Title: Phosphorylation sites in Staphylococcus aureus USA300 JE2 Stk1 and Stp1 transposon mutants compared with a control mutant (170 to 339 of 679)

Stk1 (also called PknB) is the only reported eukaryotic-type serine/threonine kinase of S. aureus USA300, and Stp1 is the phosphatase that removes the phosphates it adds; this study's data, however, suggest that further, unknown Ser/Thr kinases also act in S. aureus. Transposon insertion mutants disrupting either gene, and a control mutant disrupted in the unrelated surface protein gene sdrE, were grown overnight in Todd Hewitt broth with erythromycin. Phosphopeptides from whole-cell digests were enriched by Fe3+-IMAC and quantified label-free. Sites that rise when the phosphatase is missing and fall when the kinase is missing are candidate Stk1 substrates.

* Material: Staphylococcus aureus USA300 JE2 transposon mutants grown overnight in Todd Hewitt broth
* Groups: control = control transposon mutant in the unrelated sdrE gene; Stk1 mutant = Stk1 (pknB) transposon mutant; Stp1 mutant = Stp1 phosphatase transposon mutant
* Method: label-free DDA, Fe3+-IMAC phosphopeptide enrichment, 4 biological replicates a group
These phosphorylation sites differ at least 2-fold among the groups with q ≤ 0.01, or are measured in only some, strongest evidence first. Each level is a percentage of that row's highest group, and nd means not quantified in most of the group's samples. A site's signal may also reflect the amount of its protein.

gene_name	residue	accession	protein	control	Stk1 mutant	Stp1 mutant
rplD	S144	Q2FEP0	Large ribosomal subunit protein uL4	100	48	29
ruvB	S9	Q2FG86	Holliday junction branch migration complex subunit RuvB	10	nd	100
SAUSA300_1792	S233	A0A0H2XGS8	YhaN AAA domain-containing protein	100	42	18
SAUSA300_1685	S159	Q2FFZ9	UPF0478 protein SAUSA300_1685	100	78	31
der	T209	Q2FGW7	GTPase Der	100	69	23
SAUSA300_0995	S94	A0A0H2XJG3	Dihydrolipoamide acetyltransferase component of pyruvate dehydrogenase complex	100	72	23
tarI	S142	A0A0H2XIF7	Ribitol-5-phosphate cytidylyltransferase	24	19	100
SAUSA300_2132	T32	Q2FEV9	UPF0457 protein SAUSA300_2132	100	61	29
SAUSA300_1574	T7	Q2FGA9	UPF0297 protein SAUSA300_1574	17	nd	100
rpmC	T34	A8Z349	Large ribosomal subunit protein uL29	100	29	24
dnaK	T380	Q2FGE3	Chaperone protein DnaK	100	30	33
traP	S145	Q2FFR1	Signal transduction protein TRAP	95	100	15
SAUSA300_1070	S106	A0A0H2XHJ3	Acetyltransferase, GNAT family	100	23	nd
rsbV	T105	A0A0H2XG98	Anti-sigma factor antagonist	80	100	29
clpL	S496	Q2FDV8	ATP-dependent Clp protease ATP-binding subunit ClpL	100	93	31
SAUSA300_0385	T66	A0A0H2XJ55	General stress protein 17M-like domain-containing protein	100	66	34
rplL	T78	Q2FJA0	Large ribosomal subunit protein bL12	100	22	nd
murP	T69	Q2FK70	PTS system MurNAc-GlcNAc-specific EIIBC component	23	28	100
SAUSA300_0982	S18	A0A0H2XEX3	DUF697 domain-containing protein	100	92	27
ebpS	S225	Q2FGW1	Elastin-binding protein EbpS	100	62	30
gpsB	S94	Q2FGZ4	Cell cycle protein GpsB	49	21	100
odhB	T188	Q2FH26	Dihydrolipoyllysine-residue succinyltransferase component of 2-oxoglutarate dehydrogenase complex	100	86	28
murP	S81	Q2FK70	PTS system MurNAc-GlcNAc-specific EIIBC component	36	17	100
rsbW	S89	Q2FF59	Serine-protein kinase RsbW	58	100	32
SAUSA300_2518	T3	Q2FDS6	Uncharacterized hydrolase SAUSA300_2518	100	nd	20
SAUSA300_1687	S559	A0A0H2XK12	FtsK/SpoIIIE family protein	100	93	26
HMPREF0776_2770	S140	A0A0H2XJG9	Maebl	100	68	31
dnaK	S393	Q2FGE3	Chaperone protein DnaK	100	29	nd
pdhA	T267	A0A0H2XHD5	Pyruvate dehydrogenase E1 component, alpha subunit	100	27	nd
spoVG	T83	Q2FJE4	Putative septation protein SpoVG	100	82	37
rpsR	T62	Q2FJP6	Small ribosomal subunit protein bS18	100	14	nd
SAUSA300_2258	T380	Q2FEI5	Putative formate dehydrogenase SAUSA300_2258	65	21	100
SAUSA300_1856	S41	A0A0H2XHR8	DJ-1/PfpI domain-containing protein	100	54	20
ftsZ	S347	A0A0H2XK58	Cell division protein FtsZ	98	100	36
katA	T457	Q2FH99	Catalase	100	91	30
HMPREF0776_2770	S120	A0A0H2XJG9	Maebl	100	70	28
SAUSA300_0995	T123	A0A0H2XJG3	Dihydrolipoamide acetyltransferase component of pyruvate dehydrogenase complex	100	56	31
SAUSA300_2496	T154	A0A0H2XJ90	D-isomer specific 2-hydroxyacid dehydrogenase family protein	84	25	100
menA	S85	A0A0H2XEM6	1,4-dihydroxy-2-naphthoate octaprenyltransferase	27	26	100
gudB	S133	A0A0H2XHC2	Glutamate dehydrogenase	100	83	26
sdhB	S130	A0A0H2XHE6	Succinate dehydrogenase, iron-sulfur protein	46	18	100
SAUSA300_2453	S205	A0A0H2XHT0	ABC transporter, ATP-binding protein	nd	21	100
rpmI	T29	Q2FG57	Large ribosomal subunit protein bL35	100	34	26
ffh	S397	A0A0H2XH01	Signal recognition particle protein	100	24	49
clpC	S197	Q2FJB5	ATP-dependent Clp protease ATP-binding subunit ClpC	52	25	100
katA	S438	Q2FH99	Catalase	32	20	100
rpsT	S68	Q2FGD8	Small ribosomal subunit protein bS20	100	50	23
rplM	T113	Q2FES1	Large ribosomal subunit protein uL13	100	18	nd
pknB	T288	A0A0H2XGG5	Protein kinase	24	nd	100
SAUSA300_2258	T578	Q2FEI5	Putative formate dehydrogenase SAUSA300_2258	43	21	100
arlS	S411	Q2FH24	Signal transduction histidine-protein kinase ArlS	37	31	100
ebpS	S180	Q2FGW1	Elastin-binding protein EbpS	100	47	26
glyA	Y51	Q2FF15	Serine hydroxymethyltransferase	24	100	25
SAUSA300_0483	S380	A0A0H2XGV2	Tetrapyrrole methylase family protein	100	95	34
SAUSA300_1532	S60	A0A0H2XGA0	Iron transporter	36	35	100
SAUSA300_2258	S607	Q2FEI5	Putative formate dehydrogenase SAUSA300_2258	53	22	100
SAUSA300_0555	S71	Q2FJ70	3-hexulose-6-phosphate synthase	100	31	23
SAUSA300_2100	T351	A0A0H2XJU8	Lytic regulatory protein	30	66	100
SAUSA300_1449	T11	A0A0H2XHE8	MutT/nudix family protein	19	nd	100
rplN	T32	Q2FEP9	Large ribosomal subunit protein uL14	100	64	29
katA	S371	Q2FH99	Catalase	100	81	25
ebpS	S20	Q2FGW1	Elastin-binding protein EbpS	100	72	27
asp23	T43	Q2FEV0	Alkaline shock protein 23	100	59	38
SAUSA300_1656	S130	Q2FG28	Putative universal stress protein SAUSA300_1656	100	59	25
HMPREF0776_2171	S15	A0A0E1VSD2	Uncharacterized protein	nd	100	25
gcvPB	T29	Q2FGI7	Probable glycine dehydrogenase (decarboxylating) subunit 2	100	58	26
ptsG	T509	Q2FK73	PTS system glucose-specific EIICBA component	nd	19	100
SAUSA300_1685	S103	Q2FFZ9	UPF0478 protein SAUSA300_1685	44	34	100
tuf	T303	Q2FJ92	Elongation factor Tu	100	nd	16
ftsZ	S334	A0A0H2XK58	Cell division protein FtsZ	100	81	25
SAUSA300_1003	T2	A0A0H2XJD9	Uncharacterized protein	42	32	100
tig	T430	Q2FG61	Trigger factor	100	99	31
rplE	T129	Q2FEQ1	Large ribosomal subunit protein uL5	66	27	100
SAUSA300_0604	S65	A0A0H2XGC7	Hydrolase, alpha/beta hydrolase fold family	34	42	100
SAUSA300_2258	S963	Q2FEI5	Putative formate dehydrogenase SAUSA300_2258	42	25	100
SAUSA300_2147	S58	A0A0H2XIR0	Alcohol dehydrogenase, zinc-containing	100	81	35
SAUSA300_0995	T115	A0A0H2XJG3	Dihydrolipoamide acetyltransferase component of pyruvate dehydrogenase complex	100	65	27
SAUSA300_0173	T132	A0A0H2XJL5	DUF4242 domain-containing protein	100	26	nd
rplB	T254	Q2FEP2	Large ribosomal subunit protein uL2	100	80	29
SAUSA300_1804	T161	A0A0H2XH52	Glucosamine-6-phosphate isomerase	100	64	20
rplF	S146	Q2FEQ4	Large ribosomal subunit protein uL6	100	60	38
kdpD	S660	A0A0H2XIE2	Sensor histidine kinase, KdpD	nd	100	24
crtP	S431	Q2FDU3	4,4'-diaponeurosporene oxygenase	50	28	100
rpsS	T63	Q2FEP3	Small ribosomal subunit protein uS19	100	nd	24
clpC	S383	Q2FJB5	ATP-dependent Clp protease ATP-binding subunit ClpC	40	25	100
SAUSA300_1788	T34	A0A0H2XJW7	YtxH domain-containing protein	nd	20	100
SAUSA300_2496	T262	A0A0H2XJ90	D-isomer specific 2-hydroxyacid dehydrogenase family protein	55	24	100
SAUSA300_2258	T708	Q2FEI5	Putative formate dehydrogenase SAUSA300_2258	38	22	100
rsbU	Y84	A0A0H2XH68	Sigma-B regulation protein	68	26	100
SAUSA300_1011	S66	A0A0H2XGZ2	Uncharacterized protein	100	88	34
SAUSA300_0753	T77	Q2FIM4	Epimerase family protein SAUSA300_0753	48	24	100
HMPREF0776_2770	S65	A0A0H2XJG9	Maebl	100	54	37
ftsZ	T329	A0A0H2XK58	Cell division protein FtsZ	100	90	27
rpsP	T43	Q2FHK0	Small ribosomal subunit protein bS16	100	nd	24
SAUSA300_0630	T213	A0A0H2XKC5	ABC transporter, ATP-binding protein	36	nd	100
SAUSA300_0620	S243	A0A0H2XHW1	ABC transporter ATP-binding protein	37	31	100
katA	T24	Q2FH99	Catalase	100	72	21
SAUSA300_1969	T141	A0A0H2XG68	Phi77 ORF011-like protein, phage transcriptional repressor	100	80	26
SAUSA300_1656	T45	Q2FG28	Putative universal stress protein SAUSA300_1656	100	70	31
rpmD	T55	Q2FEQ7	Large ribosomal subunit protein uL30	100	50	21
hrcA	S62	Q2FGE1	Heat-inducible transcription repressor HrcA	nd	20	100
sdhB	S262	A0A0H2XHE6	Succinate dehydrogenase, iron-sulfur protein	100	54	36
gcvT	T285	Q2FGI5	Aminomethyltransferase	100	28	29
SAUSA300_0753	T32	Q2FIM4	Epimerase family protein SAUSA300_0753	63	25	100
luxS	S8	Q2FEZ4	S-ribosylhomocysteine lyase	70	100	27
fadE	T8	A0A0H2XJY2	Acyl-CoA synthetase FadE	44	33	100
lyrA	T300	Q2FEG1	Lysostaphin resistance protein A	43	32	100
ftsZ	S350	A0A0H2XK58	Cell division protein FtsZ	100	80	35
SAUSA300_0593	H134	A0A0H2XIK9	Cytosolic protein	24	79	100
SAUSA300_1856	T121	A0A0H2XHR8	DJ-1/PfpI domain-containing protein	100	24	nd
ald2	Y329	Q2FG29	Alanine dehydrogenase 2	41	33	100
rplE	Y97	Q2FEQ1	Large ribosomal subunit protein uL5	61	23	100
rpoF	S235	A0A0H2XE01	RNA polymerase sigma factor	82	100	34
SAUSA300_2258	H174	Q2FEI5	Putative formate dehydrogenase SAUSA300_2258	59	22	100
pknB	T161	A0A0H2XGG5	Protein kinase	24	nd	100
SAUSA300_0129	S63	A0A0H2XIT3	Acetoin(Diacetyl) reductase	40	32	100
odhA	S52	Q2FH25	2-oxoglutarate dehydrogenase E1 component	100	72	36
manA	H17	A0A0H2XE87	Mannose-6-phosphate isomerase, class I	23	33	100
atpG	S60	A8YY71	ATP synthase gamma chain	52	100	32
pdhA	S67	A0A0H2XHD5	Pyruvate dehydrogenase E1 component, alpha subunit	39	31	100
SAUSA300_0905	T3	A0A0H2XGC0	Putative adenylate cyclase	26	nd	100
rpsC	T150	Q2FEP5	Small ribosomal subunit protein uS3	100	28	nd
rplN	T6	Q2FEP9	Large ribosomal subunit protein uL14	40	29	100
rpsK	T81	Q2FER4	Small ribosomal subunit protein uS11	100	29	nd
rpoC	T1203	Q2FJ97	DNA-directed RNA polymerase subunit beta'	100	73	31
rpmC	T40	A8Z349	Large ribosomal subunit protein uL29	100	38	34
tkt	S386	A0A0E1VK74	Transketolase	100	87	35
SAUSA300_0620	S232	A0A0H2XHW1	ABC transporter ATP-binding protein	30	30	100
fhs	T2	Q2FG06	Formate--tetrahydrofolate ligase	92	100	39
fba	T227	A0A0H2XHZ5	Fructose bisphosphate aldolase	100	28	nd
SAUSA300_1684	S170	A0A0H2XJG9	Maebl	100	60	41
ssb	S141	A0A0H2XGI6	Single-stranded DNA-binding protein	100	93	37
fda	T55	Q2FDQ4	Fructose-bisphosphate aldolase class 1	35	55	100
SAUSA300_1687	S124	A0A0H2XK12	FtsK/SpoIIIE family protein	100	90	26
SAUSA300_0070	T132	A0A0H2XHZ1	Putative lysophospholipase	66	31	100
SAUSA300_1698	T94	A0A0H2XFG6	YtxH domain-containing protein	100	80	37
rplJ	S43	Q2FJA1	Large ribosomal subunit protein uL10	100	40	22
sdhB	S197	A0A0H2XHE6	Succinate dehydrogenase, iron-sulfur protein	100	27	nd
SAUSA300_1254	S397	A0A0H2XFZ5	Putative membrane protein	100	87	31
SAUSA300_0803	Y64	A0A0H2XGM4	Transcriptional regulator, Cro/CI family	36	100	73
upp	T60	Q2FF16	Uracil phosphoribosyltransferase	54	100	37
SAUSA300_2576	S556	A0A0H2XII5	Phosphotransferase system, fructose-specific IIABC component	35	25	100
SAUSA300_0518	S139	A0A0H2XF92	NYN domain-containing protein	100	nd	27
HMPREF0776_2770	S112	A0A0H2XJG9	Maebl	100	78	29
rplE	S118	Q2FEQ1	Large ribosomal subunit protein uL5	40	25	100
SAUSA300_2296	S9	A0A0H2XI37	Esterase-like protein	55	25	100
rplS	T11	A0A0E1VS63	50S ribosomal protein L19	35	nd	100
sodA	S50	Q2FGH0	Superoxide dismutase [Mn/Fe] 1	100	76	41
HMPREF0776_1204	S329	A0A0E1VVI2	Putative alpha,alpha-phosphotrehalase	39	37	100
rpsB	S247	Q2FHI2	Small ribosomal subunit protein uS2	100	94	35
SAUSA300_2484	H366	A0A0H2XFD1	Hydroxymethylglutaryl-CoA synthase	26	76	100
SAUSA300_0711	S172	Q2FIR4	Putative lipid kinase SAUSA300_0711	100	74	36
rplA	S22	Q2FJA2	Large ribosomal subunit protein uL1	100	60	38
SAUSA300_1698	T125	A0A0H2XFG6	YtxH domain-containing protein	100	69	41
rplN	T96	Q2FEP9	Large ribosomal subunit protein uL14	58	29	100
ahpC	T178	Q2FJN4	Alkyl hydroperoxide reductase C	100	46	nd
SAUSA300_2258	Y467	Q2FEI5	Putative formate dehydrogenase SAUSA300_2258	42	27	100
ftsY	S37	A0A0H2XJ83	Signal recognition particle receptor FtsY	100	88	33
SAUSA300_2132	S53	Q2FEV9	UPF0457 protein SAUSA300_2132	100	74	31
srrA	S122	A0A0H2XI68	Staphylococcal respiratory response protein, SrrA	100	79	30
HMPREF0776_2277	S244	A0A0E1VJZ9	FtsK/SpoIIIE family protein	45	39	100
SAUSA300_1011	S39	A0A0H2XGZ2	Uncharacterized protein	87	100	32
SAUSA300_2254	T288	Q2FEI9	Putative 2-hydroxyacid dehydrogenase SAUSA300_2254	100	33	nd
SAUSA300_0484	S68	A0A0H2XIW6	RQC P-site tRNA stabilizing factor	100	93	33
walR	S122	Q2FKN8	Transcriptional regulatory protein WalR	100	94	37
SAUSA300_1003	Y257	A0A0H2XJD9	Uncharacterized protein	37	100	45
rplW	S52	Q2FEP1	Large ribosomal subunit protein uL23	100	52	35
rpsA	S99	A0A0H2XIC6	30S ribosomal protein S1	100	63	40
SAUSA300_2132	S49	Q2FEV9	UPF0457 protein SAUSA300_2132	37	40	100
deoC	T10	A0A0H2XFP3	Deoxyribose-phosphate aldolase	100	35	nd